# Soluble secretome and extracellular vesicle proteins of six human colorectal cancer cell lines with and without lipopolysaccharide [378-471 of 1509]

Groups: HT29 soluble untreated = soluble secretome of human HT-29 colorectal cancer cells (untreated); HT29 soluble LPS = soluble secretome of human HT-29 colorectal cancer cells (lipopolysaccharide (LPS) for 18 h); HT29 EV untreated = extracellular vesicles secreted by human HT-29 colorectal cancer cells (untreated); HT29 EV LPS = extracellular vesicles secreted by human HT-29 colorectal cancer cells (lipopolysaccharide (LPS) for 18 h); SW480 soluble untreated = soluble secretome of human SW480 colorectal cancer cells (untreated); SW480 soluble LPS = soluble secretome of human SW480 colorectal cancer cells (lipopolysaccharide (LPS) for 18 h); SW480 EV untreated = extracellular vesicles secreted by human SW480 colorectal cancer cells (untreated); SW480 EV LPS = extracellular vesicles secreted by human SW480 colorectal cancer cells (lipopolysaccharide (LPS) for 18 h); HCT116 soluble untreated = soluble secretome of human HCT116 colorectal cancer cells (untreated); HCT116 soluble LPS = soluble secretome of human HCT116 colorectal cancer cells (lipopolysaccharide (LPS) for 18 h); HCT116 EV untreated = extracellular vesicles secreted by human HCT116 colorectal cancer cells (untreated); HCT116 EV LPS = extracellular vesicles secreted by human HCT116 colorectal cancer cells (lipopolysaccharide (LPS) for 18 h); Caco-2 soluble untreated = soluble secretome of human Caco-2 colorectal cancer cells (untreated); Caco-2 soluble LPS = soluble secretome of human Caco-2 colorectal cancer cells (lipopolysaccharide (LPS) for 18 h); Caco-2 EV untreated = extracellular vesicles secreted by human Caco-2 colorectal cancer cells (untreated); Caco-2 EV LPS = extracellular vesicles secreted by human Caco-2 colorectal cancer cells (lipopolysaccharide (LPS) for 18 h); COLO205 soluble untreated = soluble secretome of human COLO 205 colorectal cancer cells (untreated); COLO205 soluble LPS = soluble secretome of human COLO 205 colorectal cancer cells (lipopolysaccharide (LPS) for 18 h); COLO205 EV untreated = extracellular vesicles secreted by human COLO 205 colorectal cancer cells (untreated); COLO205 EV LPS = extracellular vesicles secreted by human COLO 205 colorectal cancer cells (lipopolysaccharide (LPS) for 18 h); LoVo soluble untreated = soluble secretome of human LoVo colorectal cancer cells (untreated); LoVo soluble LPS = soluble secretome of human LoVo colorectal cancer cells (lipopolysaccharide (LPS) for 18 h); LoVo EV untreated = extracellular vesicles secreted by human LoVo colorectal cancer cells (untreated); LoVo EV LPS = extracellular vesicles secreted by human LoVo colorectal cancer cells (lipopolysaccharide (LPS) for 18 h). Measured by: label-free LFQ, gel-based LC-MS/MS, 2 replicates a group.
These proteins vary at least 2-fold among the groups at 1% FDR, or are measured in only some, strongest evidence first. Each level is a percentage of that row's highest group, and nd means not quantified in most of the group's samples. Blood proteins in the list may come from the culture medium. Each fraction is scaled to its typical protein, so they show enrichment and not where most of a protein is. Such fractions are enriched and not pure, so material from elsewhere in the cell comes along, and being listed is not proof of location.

| symbol | description | HT29 soluble untreated | HT29 soluble LPS | HT29 EV untreated | HT29 EV LPS | SW480 soluble untreated | SW480 soluble LPS | SW480 EV untreated | SW480 EV LPS | HCT116 soluble untreated | HCT116 soluble LPS | HCT116 EV untreated | HCT116 EV LPS | Caco-2 soluble untreated | Caco-2 soluble LPS | Caco-2 EV untreated | Caco-2 EV LPS | COLO205 soluble untreated | COLO205 soluble LPS | COLO205 EV untreated | COLO205 EV LPS | LoVo soluble untreated | LoVo soluble LPS | LoVo EV untreated | LoVo EV LPS |
| --- | --- | --- | --- | --- | --- | --- | --- | --- | --- | --- | --- | --- | --- | --- | --- | --- | --- | --- | --- | --- | --- | --- | --- | --- | --- |
| CD59 | CD59 glycoprotein | 7 | 5 | 81 | 100 | 3 | 4 | 4 | 15 | 2 | 2 | 31 | 26 | 8 | 6 | 30 | 20 | 2 | 3 | 5 | 8 | 7 | 5 | 93 | 52 |
| IGF2BP1 | Insulin-like growth factor 2 mRNA-binding protein 1 | nd | nd | 1 | nd | 1 | 2 | 16 | 5 | nd | nd | nd | nd | 17 | 32 | 47 | 100 | nd | nd | nd | nd | nd | nd | nd | nd |
| SEMA3B | Semaphorin-3B | 49 | 56 | 12 | 24 | 88 | 100 | 3 | 8 | nd | <1 | nd | nd | 37 | 27 | nd | nd | 78 | 69 | 16 | 5 | 31 | 36 | 10 | 6 |
| MCAM | Cell surface glycoprotein MUC18 | 3 | 2 | 12 | 7 | 11 | 15 | 100 | 63 | 10 | 10 | 2 | 1 | nd | nd | nd | nd | nd | nd | nd | nd | nd | nd | nd | nd |
| PSMA1 | Proteasome subunit alpha type-1 | 100 | 94 | 22 | 17 | 47 | 50 | 18 | 9 | 58 | 49 | 20 | 17 | 54 | 42 | 3 | 5 | 69 | 72 | 13 | 11 | 82 | 85 | 13 | 5 |
| PRDX2 | Peroxiredoxin-2 | 47 | 39 | 25 | 20 | 82 | 75 | 8 | 20 | 61 | 61 | 33 | 23 | 58 | 67 | 9 | 10 | 100 | 99 | 8 | 13 | 42 | 30 | 10 | 4 |
| SERINC5 | Serine incorporator 5 | 4 | 4 | 25 | 32 | 4 | nd | 25 | 23 | 3 | 2 | 15 | 14 | 4 | nd | 93 | 85 | 5 | 10 | 65 | 100 | 3 | 3 | 30 | 31 |
| PRDX4 | Peroxiredoxin-4 | 4 | 4 | 6 | <1 | 9 | 9 | nd | nd | 67 | 58 | 15 | 29 | 45 | 100 | nd | <1 | 18 | 18 | 2 | 4 | 3 | 4 | 1 | 4 |
| FLNC | Filamin-C | nd | nd | nd | nd | nd | nd | nd | nd | <1 | nd | nd | nd | 100 | 90 | 68 | 66 | nd | nd | nd | nd | nd | nd | nd | nd |
| ITCH | E3 ubiquitin-protein ligase Itchy homolog | 3 | 2 | 13 | 21 | 4 | nd | 26 | 19 | 7 | 7 | 29 | 28 | 6 | 12 | 100 | 99 | nd | nd | 55 | 40 | nd | nd | 8 | 12 |
| NAPA | Alpha-soluble NSF attachment protein | 41 | 38 | 54 | 73 | 12 | 14 | 43 | 19 | 2 | 2 | 13 | 15 | 31 | 27 | 62 | 61 | 54 | 42 | 100 | 83 | 25 | 23 | 10 | 28 |
| CASK | Peripheral plasma membrane protein CASK | nd | nd | 33 | 57 | 2 | nd | 100 | 41 | 5 | 5 | 17 | 18 | 26 | 30 | 53 | 36 | nd | nd | 51 | 57 | 7 | 9 | 23 | 34 |
| PLEC | Plectin | 99 | 100 | 49 | 73 | 54 | 52 | 60 | 45 | 63 | 66 | 43 | 41 | 18 | 19 | 6 | 9 | 71 | 65 | 77 | 81 | 31 | 27 | 22 | 21 |
| PLOD1 | Procollagen-lysine,2-oxoglutarate 5-dioxygenase 1 | 24 | 25 | 17 | 6 | 37 | 33 | 10 | 17 | 89 | 100 | 32 | 30 | 63 | 61 | 5 | 9 | 66 | 61 | 20 | 16 | 45 | 45 | 24 | 15 |
| MTHFD1 | C-1-tetrahydrofolate synthase, cytoplasmic | 10 | 11 | 26 | 39 | 16 | 16 | 55 | 41 | 10 | 8 | 46 | 41 | 11 | 10 | 49 | 47 | 8 | 7 | 43 | 40 | 14 | 14 | 77 | 100 |
| MITD1 | MIT domain-containing protein 1 | <1 | <1 | 23 | 11 | <1 | 2 | 8 | 24 | nd | nd | nd | 2 | <1 | nd | 5 | 7 | <1 | <1 | 100 | 8 | nd | 1 | 54 | 37 |
| IDH1 | Isocitrate dehydrogenase [NADP] cytoplasmic | 52 | 51 | 22 | 22 | 41 | 35 | 18 | 19 | 23 | 25 | 5 | 6 | 100 | 70 | 52 | 46 | 62 | 58 | 19 | 17 | 45 | 47 | 17 | 13 |
| SIL1 | Nucleotide exchange factor SIL1 | 4 | 2 | nd | nd | 41 | 39 | nd | 19 | 20 | 15 | nd | nd | 36 | 31 | nd | nd | 8 | 18 | nd | nd | 100 | 93 | 28 | 26 |
| NOP56 | Nucleolar protein 56 | <1 | 3 | 13 | 11 | 2 | 2 | 50 | 21 | 2 | 2 | 50 | 42 | 5 | 11 | 35 | 50 | 6 | 1 | 100 | 62 | 3 | 8 | 76 | 96 |
| GALNT7 | N-acetylgalactosaminyltransferase 7 | 56 | 30 | 14 | 7 | 74 | 96 | nd | 81 | 33 | 34 | nd | nd | 10 | 5 | nd | nd | 79 | 84 | 3 | nd | 89 | 100 | 61 | 10 |
| MYOF | Myoferlin | nd | nd | 8 | 13 | nd | nd | 31 | 20 | 2 | 2 | 77 | 75 | nd | nd | 100 | 90 | nd | nd | 16 | 12 | nd | nd | 21 | 32 |
| CANT1 | Soluble calcium-activated nucleotidase 1 | 72 | 56 | 6 | nd | 28 | 26 | nd | 10 | 76 | 82 | nd | nd | 28 | 24 | nd | nd | 100 | 93 | 8 | nd | 27 | 23 | 3 | nd |
| SDCBP2 | Syntenin-2 | 1 | 2 | 4 | 6 | nd | nd | nd | nd | nd | nd | nd | nd | 7 | 4 | 100 | 58 | 3 | 4 | 26 | 20 | nd | nd | 4 | 7 |
| GDF15 | Growth/differentiation factor 15 | 46 | 39 | 8 | 8 | 38 | 30 | nd | 4 | 81 | 73 | 25 | 45 | 38 | 50 | 2 | nd | 34 | 39 | 4 | 3 | 100 | 62 | 21 | 24 |
| HNRNPD | Heterogeneous nuclear ribonucleoprotein D0 | 68 | 57 | 19 | 20 | 46 | 50 | 28 | 28 | 89 | 82 | 39 | 28 | 46 | 45 | 8 | 7 | 100 | 86 | 29 | 24 | 94 | 92 | 51 | 39 |
| CRYZ | Quinone oxidoreductase | 64 | 58 | 19 | 14 | 18 | 23 | 8 | nd | 10 | 10 | 3 | 4 | 20 | 14 | 8 | 5 | 70 | 66 | 28 | 24 | 100 | 90 | 22 | 22 |
| PSMA7/PSMA8 | Proteasome subunit alpha type-7 | 100 | 98 | 27 | 26 | 89 | 88 | 13 | 29 | 74 | 87 | 14 | 18 | 79 | 58 | 6 | 11 | 91 | 80 | 10 | 10 | 91 | 90 | 9 | 11 |
| DDAH1 | N(G),N(G)-dimethylarginine dimethylaminohydrolase 1 | 93 | 69 | 31 | 53 | 8 | 8 | 4 | nd | 8 | 4 | 3 | nd | 36 | 32 | 10 | 10 | 78 | 78 | 46 | 43 | 97 | 100 | 31 | 28 |
| RPS3A | Small ribosomal subunit protein eS1 | 4 | 8 | 62 | 35 | 8 | 14 | 79 | 44 | 9 | 13 | 100 | 94 | 14 | 20 | 24 | 38 | 7 | 13 | 75 | 68 | 6 | 13 | 99 | 72 |
| FKBP4 | Peptidyl-prolyl cis-trans isomerase FKBP4 | 48 | 44 | 23 | 15 | 71 | 83 | 37 | 50 | 78 | 66 | 23 | 18 | 23 | 24 | 9 | 4 | 28 | 28 | 6 | 9 | 95 | 100 | 49 | 34 |
| SUSD2 | Sushi domain-containing protein 2 | nd | nd | nd | nd | nd | nd | nd | nd | nd | nd | 10 | 14 | 2 | 2 | 100 | 80 | nd | nd | <1 | nd | nd | nd | nd | nd |
| HEXA | Beta-hexosaminidase subunit alpha | 83 | 100 | 8 | 7 | 22 | 19 | <1 | 2 | 4 | 4 | nd | nd | 56 | 53 | nd | nd | 81 | 68 | 3 | 1 | 65 | 61 | 36 | 2 |
| MAP4K4 | Mitogen-activated protein kinase kinase kinase kinase 4 | 4 | 3 | 36 | 55 | nd | nd | 34 | 35 | 3 | 2 | 43 | 51 | nd | 2 | 100 | 74 | nd | nd | 78 | 59 | nd | nd | 21 | 28 |
| SERPINB6 | Serpin B6 | 86 | 67 | 21 | 22 | 38 | 36 | 9 | 12 | 29 | 33 | 5 | 8 | 17 | 15 | nd | nd | 33 | 30 | 9 | 8 | 85 | 100 | 15 | 15 |
| PRSS23 | Serine protease 23 | 16 | 15 | 10 | 9 | 15 | 10 | 12 | 5 | 2 | 4 | nd | 2 | 85 | 47 | 21 | 17 | 11 | 9 | 100 | 93 | 25 | 29 | 21 | 23 |
| EIF3G | Eukaryotic translation initiation factor 3 subunit G | 32 | 39 | nd | nd | 64 | 56 | 3 | nd | 100 | 91 | 12 | 6 | 29 | 29 | nd | nd | 39 | 36 | nd | nd | 34 | 31 | 9 | 7 |
| CHORDC1 | Cysteine and histidine-rich domain-containing protein 1 | 24 | 22 | 8 | 7 | 51 | 43 | 17 | 17 | 99 | 100 | 35 | 41 | 80 | 72 | 17 | 8 | 30 | 26 | 5 | 7 | 78 | 69 | 21 | 27 |
| LAMB1 | Laminin subunit beta-1 | 35 | 30 | 4 | 5 | 28 | 26 | 10 | 9 | 37 | 41 | 13 | 11 | 100 | 98 | 39 | 37 | 43 | 55 | 25 | 16 | 26 | 26 | 41 | 41 |
| CLDN3/CLDN9/CLDN6 | Claudin-3 | 7 | 7 | 48 | 100 | 1 | 2 | 4 | 2 | <1 | 3 | nd | 2 | nd | nd | nd | nd | nd | 2 | 1 | 3 | 9 | 8 | 85 | 31 |
| BST2 | Bone marrow stromal antigen 2 | nd | nd | 11 | 13 | nd | nd | 6 | nd | nd | nd | nd | nd | 2 | 3 | 96 | 100 | nd | nd | nd | nd | 2 | nd | 21 | 25 |
| S100A6 | Protein S100-A6 | 84 | 100 | 50 | 72 | 24 | 8 | 5 | 9 | 46 | 62 | 9 | 16 | 12 | 7 | 5 | 4 | 29 | 33 | 7 | 11 | 60 | 99 | 100 | 36 |
| RAP1B/RAP1BL | Ras-related protein Rap-1b | 7 | 6 | 80 | 100 | 6 | 7 | 31 | 34 | 3 | 4 | 25 | 31 | 9 | 9 | 58 | 59 | 7 | 6 | 32 | 40 | 8 | 8 | 86 | 55 |
| RAB10/RAB15 | Ras-related protein Rab-10 | nd | 4 | 100 | 91 | 5 | 6 | 9 | 33 | 3 | 2 | 19 | 36 | 5 | 5 | 36 | 42 | 3 | 3 | 6 | 11 | 3 | 7 | 48 | 36 |
| GOT1 | Aspartate aminotransferase, cytoplasmic | 23 | 30 | 11 | 9 | 36 | 37 | 16 | 16 | 65 | 63 | 11 | 15 | 45 | 36 | 8 | 6 | 26 | 21 | 5 | 4 | 100 | 85 | 12 | 12 |
| FABP1 | Fatty acid-binding protein, liver | nd | nd | nd | nd | nd | nd | nd | nd | nd | nd | nd | nd | 100 | 89 | 19 | 15 | 2 | 1 | nd | nd | 3 | 3 | nd | nd |
| GGCT | Gamma-glutamylcyclotransferase | 95 | 71 | 26 | 21 | 82 | 98 | 8 | 14 | 25 | 27 | nd | 29 | 24 | 32 | nd | 4 | 56 | 58 | 2 | 3 | 100 | 19 | 4 | 15 |
| PSMB3 | Proteasome subunit beta type-3 | 63 | 58 | 17 | 4 | 100 | 92 | 3 | 44 | 90 | 93 | nd | 11 | 53 | 58 | nd | nd | 76 | 89 | nd | 4 | 56 | 39 | 3 | 1 |
| TGM2/TGM5 | Protein-glutamine gamma-glutamyltransferase 2 | 17 | 15 | 30 | 24 | 42 | 42 | 100 | 79 | nd | nd | nd | nd | 7 | 6 | 26 | 22 | 7 | 7 | 17 | 16 | nd | nd | nd | nd |
| H1-2/H1-1/H1-6 | Histone H1.2 | nd | nd | 13 | 9 | nd | nd | 12 | 5 | nd | nd | nd | 2 | <1 | <1 | 6 | 26 | nd | nd | 4 | nd | nd | <1 | 100 | 29 |
| S100A4 | Protein S100-A4 | 50 | 46 | 43 | 18 | 100 | 78 | 23 | 27 | 7 | 6 | nd | nd | 2 | nd | nd | nd | 3 | 3 | 9 | 9 | 90 | 56 | 16 | 48 |
| LLGL2 | LLGL scribble cell polarity complex component 2 | <1 | nd | 46 | 75 | nd | nd | 51 | 39 | nd | nd | 23 | 28 | nd | nd | 14 | 9 | nd | nd | 82 | 100 | nd | nd | 9 | 17 |
| SMPDL3B | Acid sphingomyelinase-like phosphodiesterase 3b | 6 | 4 | 30 | 51 | nd | nd | nd | 6 | nd | nd | 15 | 12 | 15 | 18 | 100 | 75 | 3 | 3 | 43 | 66 | 4 | 5 | 28 | 36 |
| P4HB | Protein disulfide-isomerase | 37 | 52 | 26 | 16 | 31 | 32 | 10 | 8 | 100 | 96 | 15 | 12 | 86 | 99 | 8 | 10 | 36 | 29 | 5 | 3 | 26 | 26 | 12 | 6 |
| ABCB1/ABCB4/ABCB11 | ATP-dependent translocase ABCB1 | nd | nd | nd | nd | nd | nd | 11 | 8 | nd | nd | nd | nd | nd | nd | 100 | 84 | nd | nd | nd | nd | nd | nd | 1 | 5 |
| CHMP1A | Charged multivesicular body protein 1a | 1 | 1 | 12 | 15 | nd | <1 | 4 | 8 | 1 | 2 | 7 | 2 | 3 | 3 | 98 | 100 | 1 | <1 | 12 | 1 | <1 | <1 | 4 | 25 |
| TXNRD1 | Thioredoxin reductase 1, cytoplasmic | 75 | 100 | 19 | 24 | 31 | 28 | 2 | 2 | 67 | 64 | nd | 7 | 17 | 13 | nd | nd | 49 | 64 | 8 | 4 | 43 | 51 | 18 | nd |
| SLC39A14 | Metal cation symporter ZIP14 | nd | nd | 12 | nd | nd | 1 | 23 | 29 | nd | nd | 35 | 48 | 1 | nd | 100 | 75 | nd | nd | 12 | 6 | nd | nd | 10 | 19 |
| ITGB6 | Integrin beta-6 | nd | nd | 15 | 31 | nd | nd | 6 | nd | nd | nd | nd | nd | nd | nd | nd | 8 | 1 | 1 | 93 | 100 | nd | nd | nd | nd |
| MANBA | Beta-mannosidase | 62 | 64 | 18 | 22 | 14 | 7 | nd | 5 | 10 | 7 | nd | nd | 100 | 98 | nd | 20 | 77 | 61 | 3 | nd | 6 | 11 | 4 | nd |
| VARS1 | Valine--tRNA ligase | 15 | 21 | 27 | 56 | 10 | 8 | 21 | 16 | 56 | 40 | 100 | 91 | 6 | 7 | 10 | 28 | 21 | 13 | 83 | 49 | 7 | 10 | 63 | 61 |
| ISG15 | Ubiquitin-like protein ISG15 | 27 | 20 | 8 | 12 | 6 | 3 | nd | 3 | 93 | 100 | 30 | 47 | 4 | 3 | nd | nd | 12 | 12 | nd | nd | 29 | 21 | 8 | 8 |
| BLMH | Bleomycin hydrolase | nd | nd | nd | 3 | 18 | 26 | 8 | 6 | 100 | 80 | nd | 10 | 55 | 38 | 15 | 7 | 5 | 13 | 4 | nd | 36 | 33 | nd | 3 |
| MAGOHB | Protein mago nashi homolog 2 | 39 | 34 | 7 | 23 | 46 | 49 | nd | 27 | 64 | 69 | nd | 52 | 37 | 47 | nd | 6 | 95 | 100 | nd | nd | 59 | 42 | nd | 2 |
| POGLUT3 | Protein O-glucosyltransferase 3 | nd | nd | nd | nd | nd | nd | nd | nd | 4 | 4 | nd | nd | 100 | 85 | nd | nd | 2 | nd | nd | nd | 1 | 2 | nd | nd |
| FERMT1 | Fermitin family homolog 1 | 6 | 9 | 36 | 81 | nd | nd | 25 | 18 | 6 | nd | 21 | 16 | nd | nd | 14 | nd | 5 | 5 | 74 | 100 | 5 | nd | 38 | 37 |
| FTH1 | Ferritin heavy chain | 11 | 10 | 10 | 6 | 73 | 68 | 10 | 19 | 100 | 95 | 16 | 50 | <1 | 3 | nd | nd | 20 | 20 | 11 | 8 | 15 | 18 | 8 | 16 |
| EXOC4 | Exocyst complex component 4 | nd | 7 | 21 | 37 | 3 | nd | 52 | 25 | nd | nd | 24 | 26 | nd | nd | 100 | 81 | nd | nd | 31 | 33 | nd | nd | 18 | 32 |
| ANPEP | Aminopeptidase N | nd | nd | nd | nd | nd | nd | nd | nd | nd | nd | nd | nd | 3 | <1 | 100 | 100 | nd | nd | nd | nd | nd | nd | nd | nd |
| HSPA5 | Endoplasmic reticulum chaperone BiP | 12 | 15 | 15 | 7 | 15 | 15 | 9 | 10 | 52 | 55 | 13 | 10 | 100 | 89 | 17 | 24 | 26 | 21 | 6 | 4 | 22 | 22 | 13 | 11 |
| SLC46A1 | Proton-coupled folate transporter | nd | nd | nd | nd | nd | nd | 4 | 4 | nd | nd | 1 | 2 | nd | nd | 100 | 78 | nd | nd | nd | nd | nd | nd | nd | nd |
| TXNL1 | Thioredoxin-like protein 1 | 53 | 40 | 7 | 9 | 25 | 28 | 11 | 9 | 100 | 93 | 65 | 39 | 29 | 20 | 8 | 7 | 46 | 47 | 13 | 15 | 90 | 85 | 47 | 44 |
| CYCS | Cytochrome c | 21 | 16 | 4 | 5 | 100 | 86 | 3 | 25 | 38 | 42 | nd | 6 | 23 | 20 | nd | nd | 40 | 41 | nd | nd | 35 | 33 | 2 | 3 |
| GPC1 | Glypican-1 | 21 | 18 | 4 | 3 | 89 | 91 | 35 | 50 | 71 | 75 | 100 | 98 | 26 | 28 | 5 | 10 | 16 | 20 | 3 | 4 | 11 | 11 | 21 | 26 |
| MYO18A | Unconventional myosin-XVIIIa | 27 | 11 | 53 | 100 | 5 | 4 | 31 | 16 | 1 | 1 | 8 | 7 | nd | 2 | 16 | 14 | 5 | 5 | 47 | 50 | 2 | 3 | 2 | 4 |
| NID1 | Nidogen-1 | nd | nd | nd | nd | 100 | 99 | 33 | 40 | nd | nd | nd | nd | 71 | 63 | 10 | 16 | nd | nd | nd | nd | nd | 2 | nd | nd |
| ACOT7 | Cytosolic acyl coenzyme A thioester hydrolase | 2 | nd | 21 | 11 | 23 | 25 | 33 | 37 | 54 | 61 | 74 | 100 | 2 | 4 | nd | nd | 13 | 11 | 20 | 19 | 12 | 13 | 18 | 36 |
| PTPRJ | Receptor-type tyrosine-protein phosphatase eta | 2 | 2 | 21 | nd | 36 | 31 | 100 | 56 | 4 | 5 | nd | nd | 5 | 5 | 21 | 18 | <1 | 1 | <1 | nd | 3 | 2 | nd | nd |
| RALB | Ras-related protein Ral-B | <1 | 3 | 71 | 100 | 1 | 4 | 11 | 31 | <1 | 1 | 19 | 23 | 4 | 6 | 13 | 29 | 3 | 1 | 36 | nd | 2 | 3 | 27 | 18 |
| NIBAN2 | Protein Niban 2 | 22 | 21 | 68 | 100 | 13 | 15 | 41 | 43 | 9 | 8 | 24 | 21 | 4 | 4 | 40 | 19 | 23 | 14 | 89 | 92 | 13 | 13 | 17 | 21 |
| PARK7 | Parkinson disease protein 7 | 68 | 60 | 17 | 15 | 79 | 89 | 3 | 9 | 65 | 65 | 23 | 24 | 29 | 47 | 6 | 5 | 100 | 85 | 6 | 11 | 84 | 49 | 5 | 6 |
| NDRG1 | Protein NDRG1 | 17 | 17 | 57 | 39 | 20 | 16 | 100 | 79 | 10 | 12 | 51 | 42 | 18 | 41 | 66 | 40 | 15 | 8 | 34 | 30 | nd | 1 | 7 | 9 |
| RPS6 | Small ribosomal subunit protein eS6 | 4 | 2 | 49 | 19 | 4 | 2 | 39 | 10 | 2 | 2 | 32 | 39 | 1 | 3 | 17 | 21 | 1 | <1 | 100 | 10 | 2 | 1 | 55 | 27 |
| CTTN | Src substrate cortactin | 40 | 28 | 25 | 22 | 9 | 5 | 2 | 4 | 6 | 6 | 1 | 1 | 53 | 43 | 100 | 71 | 39 | 42 | 33 | 36 | 11 | 19 | 5 | 6 |
| SRP72 | Signal recognition particle subunit SRP72 | 5 | 5 | 17 | 18 | 6 | 6 | 22 | 14 | 7 | 12 | 58 | 48 | 8 | 6 | 37 | 42 | 4 | 7 | 56 | 52 | 2 | 1 | 64 | 100 |
| CHMP1B | Charged multivesicular body protein 1b | 5 | 4 | 21 | 28 | nd | 2 | 7 | 13 | <1 | nd | 2 | 11 | 3 | 2 | 75 | 100 | 1 | 2 | 35 | 23 | nd | 2 | 94 | 61 |
| TPP2 | Tripeptidyl-peptidase 2 | 100 | 93 | 24 | 16 | 67 | 65 | 55 | 42 | 22 | 25 | 7 | 4 | 33 | 35 | 11 | 21 | 71 | 52 | 29 | 14 | 67 | 71 | 79 | 72 |
| HGS | Hepatocyte growth factor-regulated tyrosine kinase substrate | 11 | 10 | 12 | 12 | 5 | 5 | 36 | 22 | 14 | 13 | 98 | 85 | 8 | 11 | 100 | 69 | 15 | 11 | 5 | nd | 13 | 8 | 13 | 15 |
| RALY | RNA-binding protein Raly | 3 | 3 | 29 | 26 | 5 | 4 | 32 | 12 | 3 | 5 | 8 | 5 | 37 | 45 | 5 | 32 | 2 | 3 | 100 | 76 | 3 | 5 | 26 | 23 |
| ARRDC1 | Arrestin domain-containing protein 1 | 15 | 9 | 33 | 53 | 14 | 21 | 58 | 66 | 7 | 11 | 53 | 42 | nd | 6 | 62 | 43 | 6 | 14 | 75 | 100 | 7 | 5 | 69 | 77 |
| UGP2 | UTP--glucose-1-phosphate uridylyltransferase | 39 | 45 | 45 | 27 | 45 | 50 | 39 | 50 | 22 | 21 | 4 | 6 | 100 | 77 | 51 | 42 | 34 | 46 | 21 | 17 | 14 | 25 | 9 | 7 |
| TPI1 | Triosephosphate isomerase | 80 | 72 | 26 | 21 | 78 | 67 | 3 | 25 | 45 | 53 | 12 | 17 | 83 | 70 | 12 | 12 | 100 | 78 | 12 | 2 | 40 | 74 | 7 | 8 |
| SPINT2 | Kunitz-type protease inhibitor 2 | 23 | 21 | 22 | 32 | 10 | 9 | 9 | 11 | 5 | 6 | 10 | 8 | 18 | 20 | 100 | 99 | 32 | 44 | 30 | 34 | 24 | 15 | 26 | 21 |
| PRDX3 | Thioredoxin-dependent peroxide reductase, mitochondrial | 60 | 61 | 5 | 2 | 40 | 32 | nd | 6 | 54 | 66 | 7 | 41 | 58 | 73 | nd | nd | 79 | 100 | 4 | nd | 62 | 51 | nd | nd |
| MSLN | Mesothelin | 9 | 8 | nd | nd | 85 | 100 | 4 | 35 | 69 | 74 | nd | 3 | 14 | 15 | nd | nd | 1 | 3 | nd | nd | nd | nd | nd | nd |